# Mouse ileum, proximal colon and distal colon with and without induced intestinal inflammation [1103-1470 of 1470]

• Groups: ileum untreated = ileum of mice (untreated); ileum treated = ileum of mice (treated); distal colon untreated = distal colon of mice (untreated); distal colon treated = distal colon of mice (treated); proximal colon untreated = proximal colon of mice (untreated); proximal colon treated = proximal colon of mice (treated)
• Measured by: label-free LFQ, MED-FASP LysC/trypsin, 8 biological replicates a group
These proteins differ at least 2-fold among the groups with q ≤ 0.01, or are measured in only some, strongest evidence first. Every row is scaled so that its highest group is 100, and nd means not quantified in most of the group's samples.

| Gene | ileum untreated | ileum treated | distal colon untreated | distal colon treated | proximal colon untreated | proximal colon treated |
| --- | --- | --- | --- | --- | --- | --- |
| Ahsg | 36 | 38 | 35 | 100 | 42 | 94 |
| Cacna2d1 | 52 | 41 | 58 | 79 | 75 | 100 |
| Mfsd4a | nd | nd | 47 | 100 | 22 | 27 |
| Rpl22l1 | 99 | 100 | 63 | 45 | 57 | 67 |
| Cth | 86 | 100 | 75 | 48 | 93 | 58 |
| Rnasel | 49 | 65 | 76 | 100 | 79 | 95 |
| Cracr2a | 52 | 38 | 100 | 77 | 93 | 90 |
| Slc52a2 | 72 | 100 | 24 | nd | 36 | nd |
| Msh2 | 95 | 100 | 80 | 48 | 74 | 70 |
| Clca3b | 99 | 100 | 56 | 89 | 39 | 72 |
| Ehd2 | 36 | 40 | 70 | 100 | 55 | 61 |
| Marcksl1 | 67 | 66 | 40 | 74 | 51 | 100 |
| Lhpp | 86 | 100 | 41 | 40 | 38 | 36 |
| Lrrc75a | 93 | 100 | 56 | 47 | 58 | 51 |
| Slc37a2 | nd | nd | 100 | 100 | nd | 34 |
| Slc44a3 | 55 | 44 | 100 | 63 | 95 | 55 |
| Agrn | 100 | 91 | 46 | 89 | 72 | 78 |
| Clca1 | 31 | 45 | 100 | 83 | 33 | 45 |
| Tpm1 | 41 | 43 | 92 | 100 | 52 | 74 |
| Vdac3 | 50 | 44 | 72 | 100 | 84 | 76 |
| Ifi30 | 63 | 67 | 51 | 100 | 20 | 41 |
| Rsu1 | 46 | 48 | 65 | 100 | 59 | 68 |
| Pecr | 69 | 100 | 47 | 51 | 48 | 51 |
| Lmf2 | 81 | 26 | 100 | 88 | 75 | 72 |
| Dnajc9 | 99 | 100 | 64 | 57 | 39 | 65 |
| Mpp7 | 49 | 47 | 93 | 100 | 84 | 84 |
| Sirt5 | 48 | 54 | 100 | 78 | 90 | 70 |
| Pet100 | 63 | 48 | 62 | 61 | 100 | 77 |
| Ttr | 60 | 33 | 56 | 83 | 100 | 94 |
| Fcgbp | 61 | 81 | 100 | 93 | 38 | 74 |
| Isoc2b | 52 | 45 | 89 | 58 | 100 | 58 |
| Hdac2 | 100 | 79 | 69 | 50 | 46 | 48 |
| Cldn4 | 100 | 26 | 38 | nd | nd | 27 |
| Nr3c1 | 92 | 100 | 61 | 47 | 81 | 72 |
| Enpp1 | 49 | 43 | 100 | 67 | 74 | 59 |
| Bcam | 60 | 49 | 85 | 100 | 90 | 96 |
| Sfxn2 | 44 | 46 | 91 | 77 | 100 | 66 |
| Stard3nl | 100 | 55 | 39 | nd | 62 | 37 |
| Hint2 | 49 | 64 | 87 | 87 | 100 | 85 |
| Mpc2 | 57 | 50 | 94 | 92 | 100 | 76 |
| Tmem168 | 41 | 36 | 100 | 90 | 80 | 68 |
| Slc44a1 | 40 | 47 | 100 | 92 | 68 | 52 |
| Fbln5 | 46 | 30 | 68 | 100 | 39 | 49 |
| Slfn5 | 100 | 92 | 49 | 93 | 45 | 96 |
| Plac8 | 100 | 59 | 34 | 82 | 34 | 75 |
| Suclg1 | 49 | 50 | 77 | 96 | 100 | 81 |
| Pltp | 90 | 58 | 99 | 47 | 100 | 53 |
| Gtf2b | 100 | 79 | 45 | 43 | 55 | 66 |
| Rftn1 | 100 | 81 | 38 | 80 | 44 | 68 |
| Pyhin1/Ifi214 | 100 | 80 | 40 | 69 | nd | 53 |
| Cbr4 | 49 | 57 | 85 | 97 | 100 | 71 |
| Rdh11 | 83 | 100 | 42 | 46 | 64 | 56 |
| Itga1 | 49 | 43 | 77 | 100 | 50 | 67 |
| Ppp1r12b | 31 | 37 | 73 | 100 | 57 | 73 |
| Rap1gap2 | 49 | 48 | 100 | 95 | 87 | 76 |
| Aldh3b1 | 100 | 98 | 47 | 86 | 59 | 96 |
| Rcn1 | 100 | 94 | 49 | 69 | 61 | 100 |
| Lpcat1 | 49 | 38 | 66 | 100 | 50 | 57 |
| Sra1 | 43 | 43 | 69 | 76 | 100 | 61 |
| Med14 | 100 | 60 | 52 | 49 | 57 | 55 |
| Muc13 | 92 | 100 | 54 | 82 | 45 | 59 |
| Csnk2b | 100 | 85 | 68 | 76 | 73 | 45 |
| Ormdl2 | 72 | 49 | 100 | 93 | 82 | 78 |
| H2aj | 100 | nd | 74 | nd | 46 | nd |
| D8Ertd738e | 100 | 47 | 63 | 66 | 86 | 34 |
| Hsdl2 | 49 | 52 | 46 | 51 | 100 | 61 |
| Arhgap4 | 100 | 78 | 35 | 57 | 41 | 95 |
| Golim4 | 66 | 59 | 69 | 47 | 100 | 73 |
| Gpc4 | 80 | 82 | 82 | 100 | 44 | 69 |
| Pithd1 | 57 | 54 | 100 | 49 | 94 | 68 |
| Srp9 | 100 | 45 | 50 | 35 | 44 | 52 |
| Fkbp9 | 54 | 41 | 80 | 100 | 56 | 88 |
| B2m | 100 | 92 | 37 | 72 | 54 | 79 |
| Lyplal1 | 48 | 66 | 94 | 89 | 100 | 89 |
| Tmem263 | 39 | nd | 56 | 52 | 100 | 56 |
| Themis3 | 100 | 86 | nd | 33 | nd | nd |
| Defa39 | 100 | 92 | nd | nd | 25 | 42 |
| Pofut2 | 76 | 47 | 83 | 93 | 83 | 100 |
| Gnpda1 | 83 | 100 | 58 | 94 | 48 | 78 |
| Serpina1a/Serpina1c | 55 | 41 | 51 | 96 | 65 | 100 |
| Rbp1 | 50 | 53 | 51 | 71 | 47 | 100 |
| Pals1 | 76 | 100 | 59 | 67 | 57 | 44 |
| Sec16a | 58 | 49 | 91 | 76 | 100 | 84 |
| Gadd45gip1 | 51 | 28 | 54 | 39 | 100 | 47 |
| Rcn3 | 59 | 40 | 59 | 79 | 65 | 100 |
| Pir | 60 | 43 | 73 | 68 | 100 | 60 |
| Tgfbr3 | 42 | 49 | 48 | 94 | 51 | 100 |
| Jam3 | 100 | nd | nd | 31 | nd | nd |
| Hpgds | nd | 44 | 34 | 100 | 49 | 60 |
| Man2b2 | 70 | 83 | 66 | 100 | 47 | 71 |
| Atp8a1 | 47 | 53 | 88 | 100 | 82 | 79 |
| Rbpms | 42 | 42 | 63 | 92 | 68 | 100 |
| Sval1 | nd | nd | 100 | 99 | nd | 20 |
| Ndrg1 | 47 | 58 | 79 | 67 | 98 | 100 |
| Psat1 | 99 | 100 | 40 | 74 | 44 | 99 |
| Psap | 71 | 82 | 47 | 100 | 56 | 95 |
| Nexn | 42 | 44 | 72 | 100 | 53 | 57 |
| Kalrn | 100 | 79 | 34 | 55 | 48 | 37 |
| Cav1 | 32 | 34 | 67 | 100 | 54 | 58 |
| Msrb3 | 46 | 57 | 67 | 100 | 64 | 81 |
| Ak4 | nd | 35 | 34 | 50 | 63 | 100 |
| Vps13b | 44 | 46 | 64 | 58 | 100 | 70 |
| Fahd2a | 47 | 55 | 73 | 100 | 93 | 83 |
| Myadm | 50 | 33 | 59 | 100 | 65 | 64 |
| Selenom | 60 | 53 | 58 | 37 | 100 | 65 |
| Acyp2 | 41 | nd | 80 | 100 | 73 | 91 |
| Idh3a | 52 | 50 | 100 | 76 | 78 | 66 |
| Ghdc | 46 | 49 | 69 | 69 | 100 | 69 |
| Bst2 | 51 | 47 | 42 | 100 | 50 | 94 |
| Ilk | 51 | 46 | 71 | 100 | 61 | 67 |
| Tgfb1i1 | 53 | 46 | 82 | 100 | 63 | 79 |
| Atad2b | 100 | 94 | 62 | 50 | 56 | 58 |
| Tbc1d4 | 44 | nd | 65 | nd | 100 | 56 |
| Serpina3k | 65 | 42 | 60 | 99 | 72 | 100 |
| Trip6 | 49 | 48 | 66 | 91 | 68 | 100 |
| Rpl22 | 77 | 80 | 49 | 100 | 59 | 97 |
| Dhrs7b | 100 | 92 | 53 | 47 | 100 | 71 |
| Entpd1 | 70 | 59 | 58 | 100 | 49 | 67 |
| Ndufaf5 | 46 | 48 | 100 | 59 | 87 | 65 |
| A0A1Y7VIT3 | 43 | 41 | 82 | 100 | 53 | 73 |
| Dst | 61 | 49 | 90 | 62 | 100 | 79 |
| Dhcr7 | 57 | 36 | 73 | 100 | 76 | 72 |
| Sf3b5 | 100 | 94 | 78 | 46 | 91 | 70 |
| Septin4 | 100 | 86 | 42 | 85 | 69 | 69 |
| Was | 88 | 77 | 44 | 100 | 52 | 95 |
| Mdn1 | 92 | 100 | 55 | 50 | 49 | 59 |
| Myh11 | 35 | 36 | 79 | 100 | 42 | 57 |
| Alb | 74 | 37 | 77 | 89 | 78 | 100 |
| Cavin1 | 46 | 44 | 76 | 100 | 63 | 72 |
| Hmcn2 | 100 | 75 | 24 | 36 | 56 | 78 |
| Macrod1 | 48 | 58 | 68 | 61 | 100 | 56 |
| Efemp1 | 68 | 45 | 86 | 100 | 55 | 45 |
| Apobec3 | 41 | 41 | 52 | 100 | 28 | 68 |
| Palld | 57 | 43 | 86 | 100 | 72 | 72 |
| Alg9 | 38 | 37 | 45 | 46 | 100 | 48 |
| Gnai1 | 61 | 47 | 96 | 68 | 100 | 71 |
| Mocos | 100 | nd | nd | 37 | nd | nd |
| Copz2 | 60 | 56 | 66 | 48 | 100 | 70 |
| Pbld1 | nd | nd | 50 | 38 | 100 | 59 |
| Acnat1 | 100 | 91 | 53 | 41 | 81 | 72 |
| Rflnb | 69 | 45 | 86 | 79 | 100 | 73 |
| Entpd2 | 52 | 45 | 79 | 100 | 67 | 63 |
| Ces1c | 50 | 39 | 45 | 100 | 50 | 91 |
| Vsig1 | nd | nd | 96 | 100 | nd | 35 |
| Il18 | nd | 24 | 40 | 100 | nd | 44 |
| Psmb10 | 100 | 81 | 45 | 79 | 48 | 75 |
| Cd48 | 97 | 68 | 41 | 100 | 44 | 59 |
| Pcbd1 | 72 | 63 | 100 | 48 | 93 | 62 |
| Pdcd4 | 59 | 69 | 100 | 40 | 76 | 61 |
| Inhca | 50 | 43 | 45 | 90 | 56 | 100 |
| Alox5ap | 37 | nd | 36 | 69 | 27 | 100 |
| Stxbp1 | 52 | 46 | 62 | 100 | 70 | 84 |
| Naalad2 | 91 | 100 | 39 | nd | 67 | nd |
| Ergic2 | 100 | 79 | 59 | 49 | 75 | 61 |
| Abhd13 | 50 | nd | 66 | 59 | 100 | 78 |
| Psmb5 | 40 | 43 | 100 | 75 | 89 | 67 |
| Plpp3 | 100 | 67 | 41 | 81 | 54 | 60 |
| Cox6a1 | 60 | 45 | 85 | 55 | 100 | 51 |
| H2az1 | 100 | 70 | 96 | 57 | 76 | 49 |
| Commd7 | 48 | 54 | 62 | 100 | 61 | 83 |
| Serpina1b | 56 | 38 | 52 | 68 | 64 | 100 |
| Slc31a1 | 100 | 45 | 33 | 41 | 30 | nd |
| Ifit1 | 81 | 79 | 30 | 80 | 57 | 100 |
| Ltbp4 | 50 | 33 | 51 | 100 | 39 | 42 |
| Ghitm | 44 | 26 | 44 | 64 | 100 | 78 |
| Nxpe2 | nd | nd | 34 | nd | 100 | 62 |
| Psme2 | 95 | 100 | 50 | 62 | 56 | 70 |
| Mug1 | 53 | 41 | 47 | 86 | 52 | 100 |
| Alpl | 49 | 41 | 52 | 47 | 36 | 100 |
| Gm2a | 46 | 64 | 60 | 100 | 32 | 48 |
| Rnase4 | 34 | 34 | 38 | 100 | 41 | 40 |
| Tf | 55 | 50 | 45 | 90 | 50 | 100 |
| Gbp9 | 93 | 100 | 43 | 74 | 45 | 56 |
| C1qc | 40 | 47 | 34 | 75 | nd | 100 |
| B3glct | 70 | 100 | 59 | 47 | 58 | 59 |
| Vdr | 86 | 100 | 71 | 48 | 90 | 65 |
| Abcd3 | 93 | 79 | 45 | 48 | 100 | 64 |
| Lgr4 | 50 | 65 | 64 | 100 | 43 | 61 |
| Hnf1a | 79 | 100 | 43 | nd | 59 | 57 |
| Scin | 80 | 100 | 80 | 70 | 51 | 43 |
| Smg6 | 57 | 35 | 94 | 97 | 100 | 62 |
| Trrap | 100 | 85 | 65 | 44 | 57 | 48 |
| Sec62 | 91 | 77 | 63 | 44 | 86 | 100 |
| Fhl3 | 64 | 44 | 55 | 96 | 62 | 100 |
| Baz1a | 100 | 74 | 44 | 67 | 54 | 75 |
| Apoa4 | 100 | 75 | 45 | 75 | 52 | 78 |
| Nid2 | 100 | 84 | 43 | 76 | 59 | 73 |
| Slc2a2 | 100 | 33 | nd | nd | nd | nd |
| Nckap1l | 73 | 73 | 43 | 100 | 63 | 74 |
| Cisd1 | 49 | 52 | 81 | 70 | 100 | 77 |
| Ms4a1 | 100 | 82 | 35 | nd | nd | nd |
| Pola1 | 93 | 100 | 60 | 45 | 46 | 73 |
| Emilin1 | 49 | 40 | 50 | 100 | 57 | 84 |
| Nlrp6 | 78 | 100 | 48 | 65 | 56 | 60 |
| Lmtk2 | 79 | 100 | 50 | 47 | 73 | 73 |
| Ppp1r12c | 52 | 47 | 89 | 100 | 77 | 69 |
| Avil | 92 | 93 | 67 | 43 | 100 | 75 |
| Dctn6 | 39 | 51 | 38 | 100 | 58 | 89 |
| Atp2b4 | 44 | 36 | 70 | 100 | 55 | 65 |
| Cend1 | 47 | 43 | 65 | 100 | nd | nd |
| Taco1 | 48 | 64 | 53 | 82 | 100 | 75 |
| Dhcr24 | 100 | 67 | 55 | 42 | 65 | 57 |
| Ighm | 100 | 67 | 35 | 77 | 36 | 69 |
| Slc35b3 | 53 | 48 | 79 | 90 | 100 | 100 |
| Basp1 | 72 | 100 | 49 | 83 | 68 | 94 |
| Mfsd10 | 91 | 28 | 45 | 100 | 69 | 52 |
| Defa30 | 100 | 56 | nd | nd | nd | nd |
| Tgm2 | 99 | 89 | 46 | 100 | 72 | 94 |
| Cd163 | 36 | 45 | 64 | 100 | 78 | 86 |
| Lrch3 | 68 | 100 | 48 | 46 | 53 | 61 |
| Lum | 44 | 45 | 79 | 100 | 75 | 94 |
| Synpo2 | 51 | 44 | 74 | 100 | 64 | 70 |
| Galm | 77 | 100 | 83 | 66 | 76 | 49 |
| Fam8a1 | 100 | nd | 52 | nd | 45 | nd |
| Jpt1 | 45 | 49 | 85 | 100 | 50 | 71 |
| Ndufs6 | 55 | 44 | 77 | 53 | 100 | 66 |
| Slc67a1 | 65 | 39 | 40 | 62 | 100 | 60 |
| Cnep1r1 | 85 | 100 | 50 | 52 | 50 | 51 |
| Gimap1 | 94 | 100 | nd | nd | 37 | nd |
| Noc3l | 100 | 72 | 64 | 54 | 58 | 35 |
| Ggact | 100 | 92 | 71 | 46 | 79 | 56 |
| Nccrp1 | nd | nd | 92 | 100 | 34 | 33 |
| Sardh | 49 | 53 | 66 | 50 | 100 | 71 |
| Oma1 | nd | nd | nd | 31 | 100 | 75 |
| Sntb1 | 100 | 67 | 49 | 60 | 50 | 59 |
| Pcp4l1 | 29 | 30 | 44 | 100 | 32 | 29 |
| Mmp9 | 28 | nd | nd | 67 | nd | 100 |
| Iba57 | 49 | 92 | 88 | 49 | 100 | 63 |
| Cyth4 | 87 | 65 | 41 | 100 | 50 | 91 |
| Nob1 | 100 | 74 | 54 | 48 | 54 | 70 |
| Grn | 66 | 56 | 49 | 91 | 41 | 100 |
| Kcnab2 | 84 | 100 | 52 | 71 | 43 | 82 |
| Mapt | 49 | 42 | 52 | 67 | 100 | 68 |
| Smc2 | 100 | 99 | 57 | 59 | 50 | 79 |
| Ccdc43 | 100 | 66 | 68 | 39 | 75 | 65 |
| Slmap | 46 | 48 | 84 | 100 | 49 | 65 |
| Ncbp3 | 100 | 74 | 85 | 80 | 84 | 45 |
| Igkv6-13 | 100 | 99 | 43 | 42 | 42 | 32 |
| Rbks | 72 | 100 | 64 | 51 | 55 | 45 |
| Serpina10 | 45 | nd | nd | 72 | nd | 100 |
| Bet1l | 50 | 34 | 58 | nd | 100 | 76 |
| Cldn2 | 84 | 63 | 43 | 52 | 100 | 68 |
| Rpl3l | 100 | 33 | 76 | 48 | 47 | 38 |
| Kank2 | 63 | 49 | 79 | 100 | 64 | 72 |
| Dnajb5 | 31 | nd | 50 | 100 | nd | 46 |
| S100a10 | 77 | 75 | 67 | 100 | 46 | 74 |
| Cyp51a1 | 67 | 100 | 50 | 60 | 57 | 60 |
| Rab8b | 61 | 77 | 41 | 100 | 67 | 94 |
| Hba | 100 | 57 | 62 | 48 | 59 | 44 |
| Tceal3 | 49 | 51 | 86 | 91 | 100 | 99 |
| Mtmr11 | 92 | 100 | 44 | nd | 51 | 47 |
| Hspg2 | 61 | 53 | 41 | 100 | 60 | 79 |
| Dnajb6 | 77 | 48 | 79 | 63 | 100 | 76 |
| Parp3 | 55 | 54 | 60 | 100 | 46 | 75 |
| Sh3kbp1 | 72 | 74 | 48 | 100 | 52 | 98 |
| Crlf3 | 100 | 83 | 59 | 65 | 50 | 69 |
| Pigg | 45 | nd | 57 | 100 | 72 | 56 |
| Tmem38b | 55 | 48 | 86 | 100 | 78 | 91 |
| Abhd16a | 77 | 49 | 85 | 100 | 92 | 86 |
| Cdk1 | 100 | 80 | 47 | 76 | 52 | 92 |
| Bgn | 57 | 43 | 77 | 100 | 68 | 98 |
| Mtr | 72 | 75 | 49 | 95 | 58 | 100 |
| Vps13d | 77 | 47 | 91 | 86 | 100 | 80 |
| Eif4e3 | 54 | 100 | 50 | 71 | 76 | 76 |
| Pxmp4 | 61 | 33 | 33 | 53 | 100 | 67 |
| Syn1 | 47 | 58 | 58 | 86 | 100 | 76 |
| Stmn1 | 100 | 59 | 71 | 55 | 45 | 41 |
| Ctnna2 | 35 | 46 | 41 | 100 | 56 | 54 |
| Dram2 | nd | 43 | 45 | 100 | 38 | nd |
| Ereg | nd | nd | nd | 50 | nd | 100 |
| Prph | 72 | 43 | 54 | 68 | 100 | 75 |
| Hint1 | 56 | 48 | 100 | 94 | 73 | 66 |
| Slc35e1 | 38 | nd | 58 | 47 | 100 | nd |
| Gnptab | 38 | nd | 100 | 89 | 66 | nd |
| Slc39a4 | 87 | 56 | 48 | 74 | 54 | 100 |
| Fam76b | 100 | 71 | 42 | 57 | 63 | 78 |
| Fgl2 | 100 | 92 | 49 | 85 | 55 | 94 |
| Tecr | 85 | 44 | 84 | 86 | 100 | 79 |
| Dap | nd | 37 | 53 | 50 | 100 | 63 |
| Creld2 | 100 | 85 | 55 | 45 | 51 | 65 |
| Sgpp1 | 100 | 72 | 40 | 47 | 64 | 41 |
| Vrk3 | 100 | 99 | 68 | 72 | 71 | 44 |
| Nipbl | 100 | 83 | 59 | 52 | 66 | 48 |
| Krtcap3 | 47 | 55 | 77 | 94 | 100 | 61 |
| Kyat1 | 58 | 61 | 100 | 66 | 66 | 49 |
| Lpcat3 | 100 | 85 | 44 | 43 | 58 | 46 |
| Top2a | 100 | 70 | 43 | 37 | 39 | 59 |
| Srxn1 | 83 | 100 | 50 | 68 | 62 | nd |
| Alg6 | 59 | nd | 58 | 55 | 100 | 46 |
| Ada | 100 | 71 | 61 | 55 | 48 | 56 |
| Sod1 | 73 | 71 | 71 | 50 | 100 | 76 |
| Pglyrp1 | 55 | 56 | 51 | 87 | 44 | 100 |
| Slc17a9 | nd | nd | 61 | 47 | 100 | 65 |
| Lmcd1 | 85 | 96 | 55 | 73 | 49 | 100 |
| Sh2b1 | 42 | 100 | 51 | 66 | 50 | 60 |
| Mif4gd | 73 | 46 | 85 | 100 | 68 | 49 |
| Col15a1 | 59 | 43 | 62 | 100 | 63 | 69 |
| Mtnd5 | 86 | 37 | 70 | 100 | 91 | 81 |
| Septin6 | 77 | 81 | 100 | 77 | 45 | 57 |
| Rbfox2/Rbfox1 | 48 | 46 | 53 | 100 | 87 | 92 |
| Abhd3 | 100 | 81 | nd | nd | 47 | nd |
| Gap43 | 48 | 47 | 45 | 87 | 74 | 100 |
| Fmo1 | 69 | 49 | 100 | 82 | 55 | 54 |
| Irag1 | 58 | 40 | 58 | 100 | 50 | 55 |
| Jpt2 | 51 | 46 | 73 | 100 | 57 | 78 |
| Setd1b | nd | 100 | nd | 23 | nd | 49 |
| Ptms | 54 | 44 | 100 | 75 | 77 | 91 |
| Mgat4b | 48 | nd | 100 | nd | 92 | 70 |
| Nanp | 43 | 42 | 89 | 83 | 100 | 84 |
| Hspb7 | 51 | nd | 71 | 100 | 42 | 82 |
| Gpr180 | 41 | nd | 55 | 80 | 100 | 79 |
| Rab27a | 49 | 48 | 54 | 64 | 66 | 100 |
| Tmbim6 | 100 | 72 | 42 | 53 | 70 | 67 |
| Kifc5b | 100 | 74 | 59 | 54 | 48 | 61 |
| Vwa1 | 88 | 72 | 50 | 100 | 72 | 84 |
| Lama5 | 93 | 90 | 47 | 100 | 68 | 81 |
| Ddt | 78 | 47 | 100 | 62 | 81 | 68 |
| Tfrc | 100 | 98 | 56 | 70 | 47 | 60 |
| Mab21l4 | 68 | 100 | 61 | 61 | 52 | 49 |
| Plin4 | 43 | 43 | 66 | 100 | 44 | 51 |
| Rcsd1 | 82 | 86 | 48 | 84 | 63 | 100 |
| Ces2b | nd | 49 | 43 | nd | 100 | 72 |
| Cap2 | 46 | 45 | 65 | 100 | 53 | 78 |
| Pon1 | 55 | 44 | nd | 77 | nd | 100 |
| Cyp4f13 | 69 | 53 | 50 | 50 | 100 | 55 |
| Tmem181a | 49 | nd | 59 | 72 | 80 | 100 |
| Aoc3 | 58 | 49 | 73 | 100 | 70 | 76 |
| Sgce | 47 | 50 | 59 | 100 | 68 | 62 |
| Cmtm7 | 79 | 69 | 67 | 100 | 46 | 67 |
| Tmem41b | 79 | 100 | 55 | 62 | 62 | 50 |
| Tmem176b | 89 | 87 | 48 | 84 | 67 | 100 |
| Scn7a | 51 | 61 | 48 | 100 | 99 | 84 |
| Slc33a1 | 100 | 76 | 62 | 56 | 56 | 49 |
| Iqgap3 | 100 | 61 | 47 | 74 | 49 | 66 |
| Sgk2 | 44 | 52 | 49 | 69 | 100 | 65 |
| Bola1 | 52 | 50 | 85 | 77 | 100 | 93 |
| Fyb1 | 84 | 90 | 50 | 93 | 72 | 100 |
| Igkv5-43 | nd | 100 | 55 | 47 | 63 | 50 |
| Pmvk | 100 | 73 | 55 | 90 | 50 | 76 |
| Utp3 | 100 | nd | 66 | nd | 48 | nd |
| Pitpnm1 | 100 | 66 | 49 | 59 | 53 | 64 |
| Rbmx | 100 | 49 | 86 | 64 | 90 | 60 |
| Meis1/Meis2 | 61 | nd | 65 | 81 | 49 | 100 |
| C1qb | 74 | 61 | 55 | 72 | 48 | 100 |
| Chl1 | 50 | nd | 60 | 77 | 77 | 100 |
| Stn1 | 66 | 50 | 85 | nd | 100 | 49 |
| Patl1 | 100 | nd | nd | nd | 47 | nd |
| Atp5f1e | 47 | 58 | 63 | 100 | 90 | 70 |
| Map1lc3a | 92 | 49 | 84 | 100 | 90 | 85 |
| Jak1 | 100 | 95 | 76 | 48 | 69 | 97 |
| Tnfaip2 | 49 | 48 | 55 | 100 | nd | 68 |
| Sumo1 | 100 | 87 | 89 | 48 | 78 | 74 |
| Sspn | 59 | 50 | 65 | 100 | 74 | 66 |
| Mvk | 50 | 70 | 100 | 92 | 51 | 58 |
| Cyp2w1 | nd | nd | nd | 54 | 100 | 48 |
| Cmtm6 | 80 | 100 | 52 | nd | 68 | 50 |
| Defa42 | 84 | 100 | nd | nd | nd | nd |
| Defa24/Defa11/Defa6 | 100 | 77 | nd | nd | nd | nd |
| Defa3/Defa8/Defa14/… | 100 | 85 | nd | nd | nd | nd |
| Defa38 | 82 | 100 | nd | nd | nd | nd |
| Defa5 | 100 | 83 | nd | nd | nd | nd |
| Elane | nd | nd | nd | 66 | nd | 100 |
| Fam151a | 65 | 100 | nd | nd | nd | nd |
| Hpse | nd | 100 | nd | 64 | nd | nd |
| Camp | nd | nd | nd | 67 | nd | 100 |
| Abcg5 | 92 | 100 | nd | nd | nd | nd |
| Mmp7 | 97 | 100 | nd | nd | nd | nd |
| Slc6a19 | 100 | 100 | nd | nd | nd | nd |